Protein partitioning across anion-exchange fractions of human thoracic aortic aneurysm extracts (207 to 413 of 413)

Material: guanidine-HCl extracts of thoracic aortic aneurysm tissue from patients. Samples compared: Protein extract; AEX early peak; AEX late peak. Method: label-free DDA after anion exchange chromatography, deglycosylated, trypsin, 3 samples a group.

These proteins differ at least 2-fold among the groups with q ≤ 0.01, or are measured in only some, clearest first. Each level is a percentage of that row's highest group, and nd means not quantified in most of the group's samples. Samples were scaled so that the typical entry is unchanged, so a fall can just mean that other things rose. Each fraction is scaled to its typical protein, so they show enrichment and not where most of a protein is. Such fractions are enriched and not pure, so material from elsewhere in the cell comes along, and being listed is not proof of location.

- VIM (Vimentin) [Protein extract = 28, AEX early peak = 100, AEX late peak = 72]
- CSPG4 (Chondroitin sulfate proteoglycan 4) [Protein extract = 29, AEX early peak = 34, AEX late peak = 100]
- PDLIM3 (PDZ and LIM domain protein 3) [Protein extract = 100, AEX early peak = 36, AEX late peak = 32]
- LOXL1 (Lysyl oxidase homolog 1) [Protein extract = 100, AEX early peak = 27, AEX late peak = 15]
- EIF2S1 (Eukaryotic translation initiation factor 2 subunit 1) [Protein extract = 24, AEX early peak = 100, AEX late peak = 49]
- ITIH2 (Inter-alpha-trypsin inhibitor heavy chain H2) [Protein extract = 27, AEX early peak = 100, AEX late peak = 49]
- PPP2R1A (Serine/threonine-protein phosphatase 2A 65 kDa regulatory subunit A alpha isoform) [Protein extract = 32, AEX early peak = 100, AEX late peak = 64]
- MRC2 (C-type mannose receptor 2) [Protein extract = 15, AEX early peak = 65, AEX late peak = 100]
- ITIH1 (Inter-alpha-trypsin inhibitor heavy chain H1) [Protein extract = 31, AEX early peak = 100, AEX late peak = 47]
- APRT (Adenine phosphoribosyltransferase) [Protein extract = 100, AEX early peak = 52, AEX late peak = 24]
- MYH10 (Myosin-10) [Protein extract = 100, AEX early peak = 21, AEX late peak = 18]
- SORBS3 (Vinexin) [Protein extract = 100, AEX early peak = 24, AEX late peak = 22]
- HSPA5 (Endoplasmic reticulum chaperone BiP) [Protein extract = 21, AEX early peak = 100, AEX late peak = 22]
- LMNB2 (Lamin-B2) [Protein extract = 25, AEX early peak = 100, AEX late peak = 40]
- RNASE4 (Ribonuclease 4) [Protein extract = 100, AEX early peak = 19, AEX late peak = 16]
- MAMDC2 (MAM domain-containing protein 2) [Protein extract = 36, AEX early peak = 29, AEX late peak = 100]
- WASL (Actin nucleation-promoting factor WASL) [Protein extract = 27, AEX early peak = 100, AEX late peak = 70]
- DBN1 (Drebrin) [Protein extract = 24, AEX early peak = 100, AEX late peak = 44]
- C4BPA (C4b-binding protein alpha chain) [Protein extract = 32, AEX early peak = 56, AEX late peak = 100]
- PRDX6 (Peroxiredoxin-6) [Protein extract = 100, AEX early peak = 43, AEX late peak = 38]
- HNRNPK (Heterogeneous nuclear ribonucleoprotein K) [Protein extract = 43, AEX early peak = 100, AEX late peak = 35]
- ILF2 (Interleukin enhancer-binding factor 2) [Protein extract = 27, AEX early peak = 91, AEX late peak = 100]
- IMMT (MICOS complex subunit MIC60) [Protein extract = 100, AEX early peak = 22, AEX late peak = 97]
- BAG3 (BAG family molecular chaperone regulator 3) [Protein extract = 83, AEX early peak = 19, AEX late peak = 100]
- DSTN (Destrin) [Protein extract = 100, AEX early peak = 45, AEX late peak = 39]
- ETF1 (Eukaryotic peptide chain release factor subunit 1) [Protein extract = 26, AEX early peak = 100, AEX late peak = 23]
- DDX1 (ATP-dependent RNA helicase DDX1) [Protein extract = 100, AEX early peak = 28, AEX late peak = 83]
- SLC25A4/SLC25A6 (ADP/ATP translocase 1) [Protein extract = 100, AEX early peak = 23, AEX late peak = 71]
- LMNA (Prelamin-A/C) [Protein extract = 100, AEX early peak = 56, AEX late peak = 34]
- ITGAV (Integrin alpha-V) [Protein extract = 36, AEX early peak = 100, AEX late peak = 51]
- AP2B1 (AP-2 complex subunit beta) [Protein extract = 30, AEX early peak = 100, AEX late peak = 67]
- USP5 (Ubiquitin carboxyl-terminal hydrolase 5) [Protein extract = 31, AEX early peak = 100, AEX late peak = 64]
- C4A (Complement C4-A) [Protein extract = 38, AEX early peak = 100, AEX late peak = 94]
- AK1 (Adenylate kinase isoenzyme 1) [Protein extract = 100, AEX early peak = 20, AEX late peak = 22]
- HTRA1 (Serine protease HTRA1) [Protein extract = 100, AEX early peak = 68, AEX late peak = 32]
- GASK1B (Golgi-associated kinase 1B) [Protein extract = 18, AEX early peak = 100, AEX late peak = 85]
- IGHM (Immunoglobulin heavy constant mu) [Protein extract = 73, AEX early peak = 33, AEX late peak = 100]
- IGLL5/IGLC1 (Immunoglobulin lambda-like polypeptide 5) [Protein extract = 100, AEX early peak = 25, AEX late peak = 52]
- SPON1 (Spondin-1) [Protein extract = 75, AEX early peak = 100, AEX late peak = 22]
- CAVIN2 (Caveolae-associated protein 2) [Protein extract = 28, AEX early peak = 100, AEX late peak = 46]
- CD109 (CD109 antigen) [Protein extract = 37, AEX early peak = 100, AEX late peak = 63]
- DAG1 (Dystroglycan 1) [Protein extract = 28, AEX early peak = 77, AEX late peak = 100]
- UCHL1 (Ubiquitin carboxyl-terminal hydrolase isozyme L1) [Protein extract = 100, AEX early peak = 31, AEX late peak = 26]
- GBE1 (1,4-alpha-glucan-branching enzyme) [Protein extract = 100, AEX early peak = 24, AEX late peak = 65]
- CFB (Complement factor B) [Protein extract = 100, AEX early peak = 35, AEX late peak = 32]
- HSP90AA1 (Heat shock protein HSP 90-alpha) [Protein extract = 42, AEX early peak = 100, AEX late peak = 88]
- RPL7A (Large ribosomal subunit protein eL8) [Protein extract = 100, AEX early peak = 30, AEX late peak = 75]
- HBB (Hemoglobin subunit beta) [Protein extract = 100, AEX early peak = 39, AEX late peak = 43]
- CAVIN1 (Caveolae-associated protein 1) [Protein extract = 28, AEX early peak = 100, AEX late peak = 52]
- CTNNA1 (Catenin alpha-1) [Protein extract = 29, AEX early peak = 100, AEX late peak = 36]
- HADHA (Trifunctional enzyme subunit alpha, mitochondrial) [Protein extract = 100, AEX early peak = 30, AEX late peak = 79]
- HNRNPU (Heterogeneous nuclear ribonucleoprotein U) [Protein extract = 100, AEX early peak = 34, AEX late peak = 99]
- NAP1L4 (Nucleosome assembly protein 1-like 4) [Protein extract = 25, AEX early peak = 100, AEX late peak = 67]
- CAPN2 (Calpain-2 catalytic subunit) [Protein extract = 33, AEX early peak = 100, AEX late peak = 68]
- C6 (Complement component C6) [Protein extract = 100, AEX early peak = 85, AEX late peak = 25]
- SRPX (Sushi repeat-containing protein SRPX) [Protein extract = 29, AEX early peak = 30, AEX late peak = 100]
- ITGA8 (Integrin alpha-8) [Protein extract = 31, AEX early peak = 100, AEX late peak = 56]
- ECHS1 (Enoyl-CoA hydratase, mitochondrial) [Protein extract = 100, AEX early peak = 34, AEX late peak = 26]
- AP2A1 (AP-2 complex subunit alpha-1) [Protein extract = 24, AEX early peak = 31, AEX late peak = 100]
- HADHB (Trifunctional enzyme subunit beta, mitochondrial) [Protein extract = 90, AEX early peak = 33, AEX late peak = 100]
- PFN1 (Profilin-1) [Protein extract = 100, AEX early peak = 29, AEX late peak = 31]
- ARPC5 (Actin-related protein 2/3 complex subunit 5) [Protein extract = 100, AEX early peak = 37, AEX late peak = 28]
- PPIA (Peptidyl-prolyl cis-trans isomerase A) [Protein extract = 100, AEX early peak = 35, AEX late peak = 32]
- HBD (Hemoglobin subunit delta) [Protein extract = 100, AEX early peak = 43, AEX late peak = 50]
- ITM2B (Integral membrane protein 2B) [Protein extract = 33, AEX early peak = 100, AEX late peak = 59]
- IGHV3-9/IGHV3-43D (Immunoglobulin heavy variable 3-9) [Protein extract = 75, AEX early peak = 25, AEX late peak = 100]
- PSMD1 (26S proteasome non-ATPase regulatory subunit 1) [Protein extract = 36, AEX early peak = 100, AEX late peak = 71]
- COL16A1 (Collagen alpha-1(XVI) chain) [Protein extract = 100, AEX early peak = 22, AEX late peak = 49]
- NHLRC2 (NHL repeat-containing protein 2) [Protein extract = 29, AEX early peak = 100, AEX late peak = 41]
- AEBP1 (Adipocyte enhancer-binding protein 1) [Protein extract = 38, AEX early peak = 63, AEX late peak = 100]
- COPG1 (Coatomer subunit gamma-1) [Protein extract = 34, AEX early peak = 100, AEX late peak = 86]
- FKBP10 (Peptidyl-prolyl cis-trans isomerase FKBP10) [Protein extract = 49, AEX early peak = 100, AEX late peak = 34]
- LAMA5 (Laminin subunit alpha-5) [Protein extract = 100, AEX early peak = 37, AEX late peak = 58]
- SMOC2 (SPARC-related modular calcium-binding protein 2) [Protein extract = 100, AEX early peak = 21, AEX late peak = 98]
- HYOU1 (Hypoxia up-regulated protein 1) [Protein extract = 26, AEX early peak = 100, AEX late peak = 80]
- UBE2L3/UBE2L5 (Ubiquitin-conjugating enzyme E2 L3) [Protein extract = 100, AEX early peak = 26, AEX late peak = 23]
- UGP2 (UTP--glucose-1-phosphate uridylyltransferase) [Protein extract = 100, AEX early peak = 33, AEX late peak = 98]
- PRDX4 (Peroxiredoxin-4) [Protein extract = 23, AEX early peak = 100, AEX late peak = 37]
- TOLLIP (Toll-interacting protein) [Protein extract = 30, AEX early peak = 100, AEX late peak = 29]
- SORBS1 (Sorbin and SH3 domain-containing protein 1) [Protein extract = 100, AEX early peak = 63, AEX late peak = 40]
- MDH2 (Malate dehydrogenase, mitochondrial) [Protein extract = 100, AEX early peak = 32, AEX late peak = 40]
- CP (Ceruloplasmin) [Protein extract = 43, AEX early peak = 98, AEX late peak = 100]
- NID2 (Nidogen-2) [Protein extract = 41, AEX early peak = 80, AEX late peak = 100]
- PDLIM1 (PDZ and LIM domain protein 1) [Protein extract = 100, AEX early peak = 53, AEX late peak = 35]
- PRDX2 (Peroxiredoxin-2) [Protein extract = 100, AEX early peak = 46, AEX late peak = 42]
- C3 (Complement C3) [Protein extract = 46, AEX early peak = 100, AEX late peak = 86]
- ANXA4 (Annexin A4) [Protein extract = 100, AEX early peak = 38, AEX late peak = 43]
- ENPP1 (Ectonucleotide pyrophosphatase/phosphodiesterase family member 1) [Protein extract = 88, AEX early peak = 100, AEX late peak = 30]
- C1QB (Complement C1q subcomponent subunit B) [Protein extract = 100, AEX early peak = 25, AEX late peak = 60]
- SRI (Sorcin) [Protein extract = 100, AEX early peak = 35, AEX late peak = 30]
- SLPI (Antileukoproteinase) [Protein extract = 100, AEX early peak = 70, AEX late peak = 30]
- MDH1 (Malate dehydrogenase, cytoplasmic) [Protein extract = 100, AEX early peak = 43, AEX late peak = 48]
- VPS35 (Vacuolar protein sorting-associated protein 35) [Protein extract = 43, AEX early peak = 100, AEX late peak = 84]
- YWHAG (14-3-3 protein gamma) [Protein extract = 37, AEX early peak = 100, AEX late peak = 56]
- HRG (Histidine-rich glycoprotein) [Protein extract = 51, AEX early peak = 100, AEX late peak = 35]
- GDI1 (Rab GDP dissociation inhibitor alpha) [Protein extract = 45, AEX early peak = 100, AEX late peak = 76]
- RTN4 (Reticulon-4) [Protein extract = 35, AEX early peak = 46, AEX late peak = 100]
- TLN2 (Talin-2) [Protein extract = 37, AEX early peak = 85, AEX late peak = 100]
- IGKV2-28/IGKV2D-28/IGKV2D-40/… (Immunoglobulin kappa variable 2-28) [Protein extract = 100, AEX early peak = 43, AEX late peak = 54]
- H2AC18/H2AC11/H2AC14/… (Histone H2A type 2-A) [Protein extract = 100, AEX early peak = 74, AEX late peak = 29]
- CPXM2 (Inactive carboxypeptidase-like protein X2) [Protein extract = 44, AEX early peak = 100, AEX late peak = 88]
- ANXA11 (Annexin A11) [Protein extract = 100, AEX early peak = 37, AEX late peak = 52]
- SERPINB6 (Serpin B6) [Protein extract = 37, AEX early peak = 100, AEX late peak = 96]
- CLIC1 (Chloride intracellular channel protein 1) [Protein extract = 44, AEX early peak = 100, AEX late peak = 61]
- PHB1 (Prohibitin 1) [Protein extract = 73, AEX early peak = 35, AEX late peak = 100]
- MATR3 (Matrin-3) [Protein extract = 27, AEX early peak = 87, AEX late peak = 100]
- ANXA2/ANXA2P2 (Annexin A2) [Protein extract = 100, AEX early peak = 40, AEX late peak = 44]
- RAP1B/RAP1BL (Ras-related protein Rap-1b) [Protein extract = 73, AEX early peak = 39, AEX late peak = 100]
- HBA1 (Hemoglobin subunit alpha) [Protein extract = 100, AEX early peak = 46, AEX late peak = 56]
- TPI1 (Triosephosphate isomerase) [Protein extract = 100, AEX early peak = 43, AEX late peak = 48]
- CTPS1 (CTP synthase 1) [Protein extract = 39, AEX early peak = 100, AEX late peak = 91]
- VCL (Vinculin) [Protein extract = 100, AEX early peak = 42, AEX late peak = 44]
- C8B (Complement component C8 beta chain) [Protein extract = 100, AEX early peak = 36, AEX late peak = 55]
- IGKV1D-39/IGKV1-39 (Immunoglobulin kappa variable 1D-39) [Protein extract = 100, AEX early peak = 31, AEX late peak = 42]
- GRHPR (Glyoxylate reductase/hydroxypyruvate reductase) [Protein extract = 100, AEX early peak = 48, AEX late peak = 38]
- TGM2 (Protein-glutamine gamma-glutamyltransferase 2) [Protein extract = 48, AEX early peak = 100, AEX late peak = 68]
- COL12A1 (Collagen alpha-1(XII) chain) [Protein extract = 96, AEX early peak = 42, AEX late peak = 100]
- KANK2 (KN motif and ankyrin repeat domain-containing protein 2) [Protein extract = 45, AEX early peak = 100, AEX late peak = 79]
- LRP1 (Prolow-density lipoprotein receptor-related protein 1) [Protein extract = 53, AEX early peak = 42, AEX late peak = 100]
- PIP4K2A (Phosphatidylinositol 5-phosphate 4-kinase type-2 alpha) [Protein extract = 43, AEX early peak = 100, AEX late peak = 90]
- AMBP (Protein AMBP) [Protein extract = 58, AEX early peak = 100, AEX late peak = 46]
- YWHAH (14-3-3 protein eta) [Protein extract = 42, AEX early peak = 100, AEX late peak = 71]
- FLII (Protein flightless-1 homolog) [Protein extract = 32, AEX early peak = 100, AEX late peak = 78]
- SH3GL1 (Endophilin-A2) [Protein extract = 32, AEX early peak = 100, AEX late peak = 53]
- PDHA1 (Pyruvate dehydrogenase E1 component subunit alpha, somatic form, mitochondrial) [Protein extract = 100, AEX early peak = 32, AEX late peak = 88]
- ENO1 (Alpha-enolase) [Protein extract = 100, AEX early peak = 46, AEX late peak = 50]
- SORBS2 (Sorbin and SH3 domain-containing protein 2) [Protein extract = 100, AEX early peak = 31, AEX late peak = 31]
- SERPINE1 (Plasminogen activator inhibitor 1) [Protein extract = 35, AEX early peak = 100, AEX late peak = 94]
- PFKM (ATP-dependent 6-phosphofructokinase, muscle type) [Protein extract = 82, AEX early peak = 32, AEX late peak = 100]
- APOA4 (Apolipoprotein A-IV) [Protein extract = 100, AEX early peak = 41, AEX late peak = 57]
- ARHGAP1 (Rho GTPase-activating protein 1) [Protein extract = 45, AEX early peak = 90, AEX late peak = 100]
- LDB3 (LIM domain-binding protein 3) [Protein extract = 100, AEX early peak = 41, AEX late peak = 52]
- UNC45A (Protein unc-45 homolog A) [Protein extract = 36, AEX early peak = 32, AEX late peak = 100]
- PLTP (Phospholipid transfer protein) [Protein extract = 42, AEX early peak = 100, AEX late peak = 96]
- LRRC17 (Leucine-rich repeat-containing protein 17) [Protein extract = 100, AEX early peak = 32, AEX late peak = 37]
- CNN2 (Calponin-2) [Protein extract = 100, AEX early peak = 44, AEX late peak = 33]
- AKR7A2 (Aflatoxin B1 aldehyde reductase member 2) [Protein extract = 100, AEX early peak = 43, AEX late peak = 68]
- CAV1 (Caveolin-1) [Protein extract = 100, AEX early peak = 36, AEX late peak = 94]
- RPSA/RPSA2 (Small ribosomal subunit protein uS2) [Protein extract = 39, AEX early peak = 100, AEX late peak = 79]
- CORO1B (Coronin-1B) [Protein extract = 40, AEX early peak = 100, AEX late peak = 63]
- C8G (Complement component C8 gamma chain) [Protein extract = 100, AEX early peak = 66, AEX late peak = 46]
- EMILIN1 (EMILIN-1) [Protein extract = 39, AEX early peak = 68, AEX late peak = 100]
- CCT3 (T-complex protein 1 subunit gamma) [Protein extract = 100, AEX early peak = 37, AEX late peak = 93]
- ISLR (Immunoglobulin superfamily containing leucine-rich repeat protein) [Protein extract = 38, AEX early peak = 100, AEX late peak = 80]
- PPP2CA/PPP2CB (Serine/threonine-protein phosphatase 2A catalytic subunit alpha isoform) [Protein extract = 100, AEX early peak = 34, AEX late peak = 66]
- RPL14 (Large ribosomal subunit protein eL14) [Protein extract = 100, AEX early peak = 43, AEX late peak = 55]
- SEPTIN9 (Septin-9) [Protein extract = 35, AEX early peak = 41, AEX late peak = 100]
- PARVA (Alpha-parvin) [Protein extract = 83, AEX early peak = 100, AEX late peak = 45]
- CCT2 (T-complex protein 1 subunit beta) [Protein extract = 100, AEX early peak = 48, AEX late peak = 89]
- COMP (Cartilage oligomeric matrix protein) [Protein extract = 47, AEX early peak = 43, AEX late peak = 100]
- GNAS (Guanine nucleotide-binding protein G(s) subunit alpha isoforms XLas) [Protein extract = 76, AEX early peak = 100, AEX late peak = 41]
- PCBP1 (Poly(rC)-binding protein 1) [Protein extract = 100, AEX early peak = 61, AEX late peak = 44]
- SEPTIN11 (Septin-11) [Protein extract = 89, AEX early peak = 45, AEX late peak = 100]
- TUBB8 (Tubulin beta-8 chain) [Protein extract = 44, AEX early peak = 82, AEX late peak = 100]
- ITGA7 (Integrin alpha-7) [Protein extract = 46, AEX early peak = 100, AEX late peak = 81]
- PDCD6IP (Programmed cell death 6-interacting protein) [Protein extract = 100, AEX early peak = 42, AEX late peak = 88]
- EHD4 (EH domain-containing protein 4) [Protein extract = 100, AEX early peak = 46, AEX late peak = 72]
- PPA1 (Inorganic pyrophosphatase) [Protein extract = 100, AEX early peak = 53, AEX late peak = 35]
- F13A1 (Coagulation factor XIII A chain) [Protein extract = 46, AEX early peak = 70, AEX late peak = 100]
- CACNA2D1 (Voltage-dependent calcium channel subunit alpha-2/delta-1) [Protein extract = 37, AEX early peak = 100, AEX late peak = 35]
- CCT7 (T-complex protein 1 subunit eta) [Protein extract = 63, AEX early peak = 39, AEX late peak = 100]
- COL8A1 (Collagen alpha-1(VIII) chain) [Protein extract = 47, AEX early peak = 100, AEX late peak = 70]
- TMED9 (Transmembrane emp24 domain-containing protein 9) [Protein extract = 100, AEX early peak = 40, AEX late peak = 99]
- CCN5 (CCN family member 5) [Protein extract = 100, AEX early peak = 57, AEX late peak = 37]
- CAMK2D (Calcium/calmodulin-dependent protein kinase type II subunit delta) [Protein extract = 48, AEX early peak = 100, AEX late peak = 70]
- HIP1 (Huntingtin-interacting protein 1) [Protein extract = 40, AEX early peak = 100, AEX late peak = 94]
- SARS1 (Serine--tRNA ligase, cytoplasmic) [Protein extract = 79, AEX early peak = 43, AEX late peak = 100]
- ROCK2 (Rho-associated protein kinase 2) [Protein extract = 70, AEX early peak = 40, AEX late peak = 100]
- PCYOX1 (Prenylcysteine oxidase 1) [Protein extract = 78, AEX early peak = 41, AEX late peak = 100]
- DEFA1/DEFA3 (Neutrophil defensin 1) [Protein extract = 44, AEX early peak = 100, AEX late peak = 60]
- IGLV3-21 (Immunoglobulin lambda variable 3-21) [Protein extract = 100, AEX early peak = 40, AEX late peak = 48]
- SERPINA5 (Plasma serine protease inhibitor) [Protein extract = 43, AEX early peak = 55, AEX late peak = 100]
- PDLIM2 (PDZ and LIM domain protein 2) [Protein extract = 100, AEX early peak = 69, AEX late peak = 39]
- NOTCH3 (Neurogenic locus notch homolog protein 3) [Protein extract = 38, AEX early peak = 100, AEX late peak = 99]
- ACAN (Aggrecan core protein) [Protein extract = 61, AEX early peak = 100, AEX late peak = 47]
- G6PD (Glucose-6-phosphate 1-dehydrogenase) [Protein extract = 85, AEX early peak = 40, AEX late peak = 100]
- IQGAP1 (Ras GTPase-activating-like protein IQGAP1) [Protein extract = 49, AEX early peak = 100, AEX late peak = 83]
- PACSIN3 (Protein kinase C and casein kinase substrate in neurons protein 3) [Protein extract = 39, AEX early peak = 100, AEX late peak = 70]
- HK1 (Hexokinase-1) [Protein extract = 68, AEX early peak = 41, AEX late peak = 100]
- FLNA (Filamin-A) [Protein extract = 48, AEX early peak = 100, AEX late peak = 88]
- SERPINA1 (Alpha-1-antitrypsin) [Protein extract = 100, AEX early peak = 69, AEX late peak = 49]
- C1QA (Complement C1q subcomponent subunit A) [Protein extract = 100, AEX early peak = 39, AEX late peak = 55]
- STAT3 (Signal transducer and activator of transcription 3) [Protein extract = 91, AEX early peak = 42, AEX late peak = 100]
- C5 (Complement C5) [Protein extract = 97, AEX early peak = 47, AEX late peak = 100]
- COL18A1 (Collagen alpha-1(XVIII) chain) [Protein extract = 100, AEX early peak = 50, AEX late peak = 66]
- CRYZ (Quinone oxidoreductase) [Protein extract = 97, AEX early peak = 44, AEX late peak = 100]
- COL15A1 (Collagen alpha-1(XV) chain) [Protein extract = 100, AEX early peak = 46, AEX late peak = 98]
- NPTN (Neuroplastin) [Protein extract = 41, AEX early peak = 100, AEX late peak = 90]
- SYNCRIP (Heterogeneous nuclear ribonucleoprotein Q) [Protein extract = 100, AEX early peak = 49, AEX late peak = 62]
- DES (Desmin) [Protein extract = 46, AEX early peak = 85, AEX late peak = 100]
- MTHFD1 (C-1-tetrahydrofolate synthase, cytoplasmic) [Protein extract = 100, AEX early peak = 44, AEX late peak = 77]
- MSN (Moesin) [Protein extract = 100, AEX early peak = 49, AEX late peak = 59]
- EML2 (Echinoderm microtubule-associated protein-like 2) [Protein extract = 50, AEX early peak = 100, AEX late peak = 74]
- ADSS1 (Adenylosuccinate synthetase isozyme 1) [Protein extract = 81, AEX early peak = 47, AEX late peak = 100]
- MMP2 (72 kDa type IV collagenase) [Protein extract = 50, AEX early peak = 100, AEX late peak = 55]
- FN3KRP (Ketosamine-3-kinase) [Protein extract = 100, AEX early peak = 48, AEX late peak = 89]
- ACLY (ATP-citrate synthase) [Protein extract = 78, AEX early peak = 48, AEX late peak = 100]
- ASPH (Aspartyl/asparaginyl beta-hydroxylase) [Protein extract = 49, AEX early peak = 93, AEX late peak = 100]
- MYOF (Myoferlin) [Protein extract = 47, AEX early peak = 73, AEX late peak = 100]
- S100A11 (Protein S100-A11) [Protein extract = 82, AEX early peak = 100, AEX late peak = 50]
- SELENOP (Selenoprotein P) [Protein extract = 75, AEX early peak = 100, AEX late peak = 45]
- RAC1 (Ras-related C3 botulinum toxin substrate 1) [Protein extract = 100, AEX early peak = 48, AEX late peak = 67]
- PHB2 (Prohibitin-2) [Protein extract = 100, AEX early peak = 46, AEX late peak = 75]
- CAP2 (Adenylyl cyclase-associated protein 2) [Protein extract = 61, AEX early peak = 48, AEX late peak = 100]
- FYCO1 (FYVE and coiled-coil domain-containing protein 1) [Protein extract = 48, AEX early peak = 100, AEX late peak = 48]
- IGHV1-46/IGHV1-69/IGHV1-8/… (Immunoglobulin heavy variable 1-46) [Protein extract = 88, AEX early peak = 47, AEX late peak = 100]
- NME2/NME2P1 (Nucleoside diphosphate kinase B) [Protein extract = 100, AEX early peak = 71, AEX late peak = 50]